**Haloferax volcanii soluble and membrane proteomes under normal and low iron (rows 1–124 of 497)**

The halophilic archaeon Haloferax volcanii (strain H119, a DS2 derivative carrying auxotrophic marker deletions) was grown in minimal medium either with added ferrous sulfate or with it omitted. Omitting iron severely slows growth. Cells were broken by sonication and split by ultracentrifugation into a membrane pellet and a soluble supernatant, which were analysed separately. Iron is needed for haem and iron–sulfur enzymes, and many microbes respond to scarcity by changing transport and siderophore systems.

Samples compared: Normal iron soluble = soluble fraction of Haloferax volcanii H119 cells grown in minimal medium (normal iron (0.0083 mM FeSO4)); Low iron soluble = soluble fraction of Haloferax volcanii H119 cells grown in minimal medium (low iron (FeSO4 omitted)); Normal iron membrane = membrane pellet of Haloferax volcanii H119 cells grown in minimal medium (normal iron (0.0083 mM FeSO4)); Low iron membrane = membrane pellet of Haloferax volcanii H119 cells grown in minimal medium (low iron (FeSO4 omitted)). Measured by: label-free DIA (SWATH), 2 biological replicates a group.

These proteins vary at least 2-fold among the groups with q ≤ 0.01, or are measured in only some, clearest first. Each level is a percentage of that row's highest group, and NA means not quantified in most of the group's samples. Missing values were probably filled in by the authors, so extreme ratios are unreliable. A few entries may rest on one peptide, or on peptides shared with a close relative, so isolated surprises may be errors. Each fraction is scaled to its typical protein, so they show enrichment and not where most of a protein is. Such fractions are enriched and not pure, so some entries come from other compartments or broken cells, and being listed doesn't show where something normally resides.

pstS2 (ABC-type transport system periplasmic substrate-binding protein (probable substrate phosphate)	Normal iron soluble = <1, Low iron soluble = 5, Normal iron membrane = 53, Low iron membrane = 100
HVO_0735 (Uncharacterized protein)	Normal iron soluble = 1, Low iron soluble = 1, Normal iron membrane = 100, Low iron membrane = 77
znuA1 (ABC-type transport system periplasmic substrate-binding protein (probable substrate zinc)	Normal iron soluble = 2, Low iron soluble = 3, Normal iron membrane = 42, Low iron membrane = 100
HVO_A0133 (Uncharacterized protein)	Normal iron soluble = 3, Low iron soluble = 2, Normal iron membrane = 100, Low iron membrane = 28
HVO_0685 (DUF3100 family protein)	Normal iron soluble = 13, Low iron soluble = 2, Normal iron membrane = 100, Low iron membrane = 77
HVO_2704 (DUF1628 domain protein)	Normal iron soluble = 2, Low iron soluble = 4, Normal iron membrane = 78, Low iron membrane = 100
hcpC (halocyanin)	Normal iron soluble = 2, Low iron soluble = 2, Normal iron membrane = 39, Low iron membrane = 100
HVO_0802 (NfeD domain protein)	Normal iron soluble = 5, Low iron soluble = 3, Normal iron membrane = 57, Low iron membrane = 100
dppDF2 (ABC-type transport system ATP-binding protein (probable substrate dipeptide/oligopeptide)	Normal iron soluble = 8, Low iron soluble = 3, Normal iron membrane = 100, Low iron membrane = 37
HVO_0917 (DoxX domain protein)	Normal iron soluble = 1, Low iron soluble = 6, Normal iron membrane = 14, Low iron membrane = 100
HVO_B0047 (ABC-type transport system periplasmic substrate-binding protein)	Normal iron soluble = 3, Low iron soluble = 7, Normal iron membrane = 21, Low iron membrane = 100
tsgA3 (ABC-type transport system periplasmic substrate-binding protein (probable substrate sugar)	Normal iron soluble = 3, Low iron soluble = 6, Normal iron membrane = 27, Low iron membrane = 100
HVO_0738 (Uncharacterized protein)	Normal iron soluble = 3, Low iron soluble = 2, Normal iron membrane = 77, Low iron membrane = 100
pstS1 (ABC-type transport system periplasmic substrate-binding protein (probable substrate phosphate)	Normal iron soluble = 2, Low iron soluble = 5, Normal iron membrane = 36, Low iron membrane = 100
hcpE (DUF5059 domain / halocyanin domain protein)	Normal iron soluble = 2, Low iron soluble = 8, Normal iron membrane = 19, Low iron membrane = 100
HVO_A0176 (ABC-type transport system permease protein)	Normal iron soluble = 3, Low iron soluble = 3, Normal iron membrane = 100, Low iron membrane = 83
HVO_1532 (DUF368 family protein)	Normal iron soluble = 3, Low iron soluble = 3, Normal iron membrane = 100, Low iron membrane = 58
dppF4 (ABC-type transport system ATP-binding protein (probable substrate dipeptide/oligopeptide)	Normal iron soluble = 9, Low iron soluble = 3, Normal iron membrane = 100, Low iron membrane = 30
HVO_2634 (Uncharacterized protein)	Normal iron soluble = 3, Low iron soluble = 7, Normal iron membrane = 77, Low iron membrane = 100
HVO_2081 (pectin lyase domain protein)	Normal iron soluble = 7, Low iron soluble = 3, Normal iron membrane = 100, Low iron membrane = 70
dppA4 (ABC-type transport system periplasmic substrate-binding protein (probable substrate dipeptide/oligopeptide)	Normal iron soluble = 7, Low iron soluble = 3, Normal iron membrane = 100, Low iron membrane = 48
HVO_0676 (DUF2078 family protein)	Normal iron soluble = 8, Low iron soluble = 3, Normal iron membrane = 100, Low iron membrane = 91
HVO_B0144 (ABC-type transport system periplasmic substrate-binding protein)	Normal iron soluble = 2, Low iron soluble = 11, Normal iron membrane = 24, Low iron membrane = 100
HVO_0801 (stomatin family protein)	Normal iron soluble = 6, Low iron soluble = 4, Normal iron membrane = 100, Low iron membrane = 97
HVO_0154 (Lipoprotein)	Normal iron soluble = 4, Low iron soluble = 7, Normal iron membrane = 35, Low iron membrane = 100
atpI (A-type ATP synthase subunit I)	Normal iron soluble = 10, Low iron soluble = 4, Normal iron membrane = 100, Low iron membrane = 62
HVO_2571 (UPF0761 family protein)	Normal iron soluble = 7, Low iron soluble = 4, Normal iron membrane = 68, Low iron membrane = 100
HVO_1240 (DUF7350 domain-containing protein)	Normal iron soluble = 4, Low iron soluble = 8, Normal iron membrane = 36, Low iron membrane = 100
HVO_2890 (DUF649 family protein)	Normal iron soluble = 4, Low iron soluble = 5, Normal iron membrane = 94, Low iron membrane = 100
HVO_A0350 (Uncharacterized protein)	Normal iron soluble = 3, Low iron soluble = 3, Normal iron membrane = 100, Low iron membrane = 36
HVO_1705 (ABC-type transport system periplasmic substrate-binding protein)	Normal iron soluble = 4, Low iron soluble = 6, Normal iron membrane = 39, Low iron membrane = 100
sdhC (succinate dehydrogenase subunit C)	Normal iron soluble = 7, Low iron soluble = 4, Normal iron membrane = 100, Low iron membrane = 93
HVO_0307 (Uncharacterized protein)	Normal iron soluble = 7, Low iron soluble = 5, Normal iron membrane = 100, Low iron membrane = 88
HVO_A0121 (HTH-10 family transcription regulator)	Normal iron soluble = 3, Low iron soluble = 11, Normal iron membrane = 38, Low iron membrane = 100
dppA1 (ABC-type transport system periplasmic substrate-binding protein (probable substrate dipeptide/oligopeptide)	Normal iron soluble = 5, Low iron soluble = 5, Normal iron membrane = 77, Low iron membrane = 100
trkH2 (Trk-type transport system (probable substrate potassium))	Normal iron soluble = 10, Low iron soluble = 5, Normal iron membrane = 100, Low iron membrane = 66
HVO_0035 (stomatin family protein)	Normal iron soluble = 9, Low iron soluble = 5, Normal iron membrane = 97, Low iron membrane = 100
nuoCD (NADH-quinone oxidoreductase subunit C/D)	Normal iron soluble = 9, Low iron soluble = 5, Normal iron membrane = 100, Low iron membrane = 85
HVO_2881 (DUF4013 family protein)	Normal iron soluble = 14, Low iron soluble = 3, Normal iron membrane = 100, Low iron membrane = 58
HVO_0453 (Uncharacterized protein)	Normal iron soluble = 3, Low iron soluble = 8, Normal iron membrane = 39, Low iron membrane = 100
HVO_2876 (DUF3054 family protein)	Normal iron soluble = 5, Low iron soluble = 5, Normal iron membrane = 54, Low iron membrane = 100
HVO_1020 (HEAT-PBS family protein)	Normal iron soluble = 9, Low iron soluble = 5, Normal iron membrane = 100, Low iron membrane = 81
nuoN (NADH dehydrogenase-like complex subunit N)	Normal iron soluble = 21, Low iron soluble = 4, Normal iron membrane = 100, Low iron membrane = 88
HVO_A0451 (DASS family transport protein)	Normal iron soluble = 5, Low iron soluble = 4, Normal iron membrane = 89, Low iron membrane = 100
cbaB (ba3-type terminal oxidase subunit II)	Normal iron soluble = 8, Low iron soluble = 5, Normal iron membrane = 97, Low iron membrane = 100
HVO_1184 (DUF1511 family protein)	Normal iron soluble = 9, Low iron soluble = 4, Normal iron membrane = 100, Low iron membrane = 48
dppA12 (ABC-type transport system periplasmic substrate-binding protein (probable substrate dipeptide/oligopeptide)	Normal iron soluble = 10, Low iron soluble = 5, Normal iron membrane = 100, Low iron membrane = 70
nosL2 (NosL family protein)	Normal iron soluble = 6, Low iron soluble = 5, Normal iron membrane = 35, Low iron membrane = 100
HVO_2418 (probable secreted glycoprotein)	Normal iron soluble = 5, Low iron soluble = 11, Normal iron membrane = 66, Low iron membrane = 100
htpX3 (HtpX-like protease)	Normal iron soluble = 7, Low iron soluble = 5, Normal iron membrane = 100, Low iron membrane = 83
HVO_1242 (Tat pathway signal protein)	Normal iron soluble = 5, Low iron soluble = 9, Normal iron membrane = 48, Low iron membrane = 100
HVO_0995 (Glycerophosphoryl diester phosphodiesterase membrane domain-containing protein)	Normal iron soluble = 10, Low iron soluble = 5, Normal iron membrane = 100, Low iron membrane = 72
ugpB (ABC-type transport system periplasmic substrate-binding protein (probable substrate glycerol-3-phosphate)	Normal iron soluble = 4, Low iron soluble = 8, Normal iron membrane = 28, Low iron membrane = 100
HVO_2167 (DUF4350 domain protein)	Normal iron soluble = 7, Low iron soluble = 5, Normal iron membrane = 72, Low iron membrane = 100
lon (ATP-dependent protease Lon)	Normal iron soluble = 6, Low iron soluble = 6, Normal iron membrane = 50, Low iron membrane = 100
HVO_2070 (Alpha-galactosidase NEW3 domain-containing protein)	Normal iron soluble = 10, Low iron soluble = 5, Normal iron membrane = 100, Low iron membrane = 64
HVO_2617 (TrkA-C domain protein)	Normal iron soluble = 11, Low iron soluble = 5, Normal iron membrane = 100, Low iron membrane = 91
HVO_2103 (phosphotransferase system component IIC)	Normal iron soluble = 5, Low iron soluble = 6, Normal iron membrane = 100, Low iron membrane = 28
dppF1 (ABC-type transport system ATP-binding protein (probable substrate dipeptide/oligopeptide)	Normal iron soluble = 5, Low iron soluble = 8, Normal iron membrane = 57, Low iron membrane = 100
ptfC (PTS system fructose-specific EIIC component)	Normal iron soluble = 5, Low iron soluble = 4, Normal iron membrane = 76, Low iron membrane = 100
dppA16 (ABC-type transport system periplasmic substrate-binding protein (probable substrate dipeptide/oligopeptide)	Normal iron soluble = 12, Low iron soluble = 5, Normal iron membrane = 100, Low iron membrane = 48
HVO_2084 (ABC-type transport system permease protein (probable substrate macrolides))	Normal iron soluble = 11, Low iron soluble = 5, Normal iron membrane = 97, Low iron membrane = 100
HVO_1981 (Twin-arginine translocation signal domain-containing protein)	Normal iron soluble = 8, Low iron soluble = 6, Normal iron membrane = 80, Low iron membrane = 100
pchA1 (ion channel pore / TrkA domain protein)	Normal iron soluble = 7, Low iron soluble = 5, Normal iron membrane = 78, Low iron membrane = 100
HVO_0302 (DUF373 family protein)	Normal iron soluble = 5, Low iron soluble = 5, Normal iron membrane = 80, Low iron membrane = 100
tsgD4 (ABC-type transport system ATP-binding protein (probable substrate sugar)	Normal iron soluble = 6, Low iron soluble = 6, Normal iron membrane = 65, Low iron membrane = 100
prrC (SCO1/SenC/PrrC family protein)	Normal iron soluble = 5, Low iron soluble = 7, Normal iron membrane = 43, Low iron membrane = 100
aglB (Dolichyl-monophosphooligosaccharide--protein glycotransferase AglB)	Normal iron soluble = 12, Low iron soluble = 6, Normal iron membrane = 100, Low iron membrane = 86
atpC (A-type ATP synthase subunit C)	Normal iron soluble = 14, Low iron soluble = 6, Normal iron membrane = 100, Low iron membrane = 57
HVO_1040 (DnaJ domain protein)	Normal iron soluble = 9, Low iron soluble = 5, Normal iron membrane = 100, Low iron membrane = 98
rnj (ribonuclease J)	Normal iron soluble = 6, Low iron soluble = 9, Normal iron membrane = 100, Low iron membrane = 63
petD (cytochrome bc1 complex cytochrome b/c subunit)	Normal iron soluble = 13, Low iron soluble = 6, Normal iron membrane = 100, Low iron membrane = 80
HVO_0840 (DUF7315 domain-containing protein)	Normal iron soluble = 5, Low iron soluble = 4, Normal iron membrane = 25, Low iron membrane = 100
tsgA1 (ABC-type transport system periplasmic substrate-binding protein (probable substrate sugar)	Normal iron soluble = 13, Low iron soluble = 6, Normal iron membrane = 100, Low iron membrane = 86
HVO_A0049 (DUF21/CBS domain protein)	Normal iron soluble = 9, Low iron soluble = 6, Normal iron membrane = 85, Low iron membrane = 100
HVO_0330 (DUF502 family protein)	Normal iron soluble = 9, Low iron soluble = 7, Normal iron membrane = 100, Low iron membrane = 87
HVO_2161 (probable secreted glycoprotein)	Normal iron soluble = 7, Low iron soluble = 6, Normal iron membrane = 100, Low iron membrane = 71
HVO_0727 (rhomboid family protease)	Normal iron soluble = 3, Low iron soluble = 10, Normal iron membrane = 73, Low iron membrane = 100
HVO_1006 (ABC-type transport system ATP-binding protein)	Normal iron soluble = 6, Low iron soluble = 6, Normal iron membrane = 74, Low iron membrane = 100
cadA (P-type transport ATPase (probable substrate zinc/cadmium)	Normal iron soluble = 6, Low iron soluble = 7, Normal iron membrane = 54, Low iron membrane = 100
tsgB1 (ABC-type transport system permease protein (probable substrate sugar)	Normal iron soluble = 11, Low iron soluble = 5, Normal iron membrane = 100, Low iron membrane = 79
HVO_0951 (Uncharacterized protein)	Normal iron soluble = 5, Low iron soluble = 7, Normal iron membrane = 53, Low iron membrane = 100
mrpG (Mrp-type sodium/proton antiporter system subunit G)	Normal iron soluble = 6, Low iron soluble = 7, Normal iron membrane = 100, Low iron membrane = 88
HVO_2082 (CARDB domain-containing protein)	Normal iron soluble = 12, Low iron soluble = 6, Normal iron membrane = 100, Low iron membrane = 81
HVO_0810 (TVP38/TMEM64 family protein)	Normal iron soluble = 7, Low iron soluble = 8, Normal iron membrane = 100, Low iron membrane = 98
petB (cytochrome bc1 complex cytochrome b subunit)	Normal iron soluble = 15, Low iron soluble = 5, Normal iron membrane = 100, Low iron membrane = 54
HVO_0832 (alpha/beta hydrolase fold protein)	Normal iron soluble = 8, Low iron soluble = 7, Normal iron membrane = 53, Low iron membrane = 100
HVO_2153 (probable copper-containing oxidoreductase)	Normal iron soluble = 4, Low iron soluble = 8, Normal iron membrane = 82, Low iron membrane = 100
HVO_2513 (DUF456 domain-containing protein)	Normal iron soluble = 11, Low iron soluble = 6, Normal iron membrane = 81, Low iron membrane = 100
HVO_0975 (TIGR03663 family protein)	Normal iron soluble = 16, Low iron soluble = 6, Normal iron membrane = 100, Low iron membrane = 78
mrpE (Mrp-type sodium/proton antiporter system subunit E)	Normal iron soluble = 11, Low iron soluble = 6, Normal iron membrane = 100, Low iron membrane = 85
HVO_0193 (Uncharacterized protein)	Normal iron soluble = 8, Low iron soluble = 6, Normal iron membrane = 78, Low iron membrane = 100
HVO_2381 (LarC family protein)	Normal iron soluble = 6, Low iron soluble = 6, Normal iron membrane = 34, Low iron membrane = 100
HVO_1263 (DUF304 domain protein)	Normal iron soluble = 13, Low iron soluble = 5, Normal iron membrane = 100, Low iron membrane = 56
HVO_2079 (RND superfamily permease)	Normal iron soluble = 7, Low iron soluble = 6, Normal iron membrane = 100, Low iron membrane = 83
HVO_0285 (M50 family metalloprotease)	Normal iron soluble = 9, Low iron soluble = 7, Normal iron membrane = 98, Low iron membrane = 100
HVO_2430 (ABC-type transport system ATP-binding protein (probable substrate glutamine/glutamate/polar amino acids))	Normal iron soluble = 12, Low iron soluble = 6, Normal iron membrane = 100, Low iron membrane = 87
HVO_2711 (DoxX domain protein)	Normal iron soluble = 4, Low iron soluble = 7, Normal iron membrane = 67, Low iron membrane = 100
HVO_0244 (transport protein (probable substrate zinc/cadmium/cobalt))	Normal iron soluble = 12, Low iron soluble = 7, Normal iron membrane = 79, Low iron membrane = 100
HVO_A0467 (RND superfamily permease)	Normal iron soluble = 5, Low iron soluble = 5, Normal iron membrane = 5, Low iron membrane = 100
secE (protein translocase subunit SecE)	Normal iron soluble = 8, Low iron soluble = 8, Normal iron membrane = 100, Low iron membrane = 75
nuoA (NADH dehydrogenase-like complex subunit A)	Normal iron soluble = 13, Low iron soluble = 7, Normal iron membrane = 100, Low iron membrane = 91
dppDF16 (ABC-type transport system ATP-binding protein (probable substrate dipeptide/oligopeptide)	Normal iron soluble = 22, Low iron soluble = 6, Normal iron membrane = 100, Low iron membrane = 55
HVO_0570 (histidine kinase)	Normal iron soluble = 8, Low iron soluble = 7, Normal iron membrane = 65, Low iron membrane = 100
HVO_1245 (thioredoxin domain protein)	Normal iron soluble = 8, Low iron soluble = 7, Normal iron membrane = 88, Low iron membrane = 100
petA (cytochrome bc1 complex Rieske iron-sulfur protein)	Normal iron soluble = 4, Low iron soluble = 6, Normal iron membrane = 94, Low iron membrane = 100
HVO_1597 (Transcriptional initiation protein Tat)	Normal iron soluble = 6, Low iron soluble = 6, Normal iron membrane = 100, Low iron membrane = 78
sdhA (succinate dehydrogenase subunit A)	Normal iron soluble = 9, Low iron soluble = 8, Normal iron membrane = 98, Low iron membrane = 100
HVO_2190 (gluconate permease)	Normal iron soluble = 15, Low iron soluble = 6, Normal iron membrane = 100, Low iron membrane = 60
tsgA13 (Putative ABC transporter glucose-binding protein TsgA13)	Normal iron soluble = 6, Low iron soluble = 10, Normal iron membrane = 86, Low iron membrane = 100
HVO_2495 (DUF106 family protein)	Normal iron soluble = 11, Low iron soluble = 7, Normal iron membrane = 100, Low iron membrane = 91
HVO_1859 (UPF0104 family protein)	Normal iron soluble = 6, Low iron soluble = 100, Normal iron membrane = 29, Low iron membrane = 31
pstB1 (ABC-type transport system ATP-binding protein (probable substrate phosphate)	Normal iron soluble = 10, Low iron soluble = 7, Normal iron membrane = 95, Low iron membrane = 100
HVO_0306 (probable transmembrane glycoprotein / HTH domain protein)	Normal iron soluble = 11, Low iron soluble = 7, Normal iron membrane = 100, Low iron membrane = 86
HVO_2203 (Uncharacterized protein)	Normal iron soluble = 5, Low iron soluble = 2, Normal iron membrane = 87, Low iron membrane = 100
HVO_0237 (UPF0761 family protein)	Normal iron soluble = 13, Low iron soluble = 7, Normal iron membrane = 100, Low iron membrane = 79
HVO_0250 (DUF21/CBS domain protein)	Normal iron soluble = 9, Low iron soluble = 8, Normal iron membrane = 71, Low iron membrane = 100
HVO_B0198 (ABC-type transport system periplasmic substrate-binding protein)	Normal iron soluble = 4, Low iron soluble = 8, Normal iron membrane = 24, Low iron membrane = 100
trxA4 (thioredoxin)	Normal iron soluble = 7, Low iron soluble = 11, Normal iron membrane = 61, Low iron membrane = 100
HVO_0506 (ABC-type transport system ATP-binding/permease protein)	Normal iron soluble = 6, Low iron soluble = 48, Normal iron membrane = 94, Low iron membrane = 100
dppA9 (ABC-type transport system periplasmic substrate-binding protein (probable substrate dipeptide/oligopeptide)	Normal iron soluble = 18, Low iron soluble = 4, Normal iron membrane = 100, Low iron membrane = 51
HVO_1888 (Putative ABC transporter anion-binding protein HVO_1888)	Normal iron soluble = 12, Low iron soluble = 8, Normal iron membrane = 100, Low iron membrane = 82
phnE1 (ABC-type transport system permease protein (probable substrate phosphate/phosphonate)	Normal iron soluble = 24, Low iron soluble = 5, Normal iron membrane = 100, Low iron membrane = 48
HVO_1988 (GATase domain protein)	Normal iron soluble = 8, Low iron soluble = 7, Normal iron membrane = 100, Low iron membrane = 39

ABC-type transport proteins, periplasmic substrate-binding proteins and halocyanins peak in the membrane fractions. Several binding proteins, including pstS1, pstS2, znuA1 and tsgA3, are highest in the low-iron membrane, while dipeptide transporter components (dppA4, dppDF2, dppF4) are highest in the normal-iron membrane. The 100,000 × g pellet is a crude membrane fraction that also collects ribosomes, so ribosomal proteins are enriched there.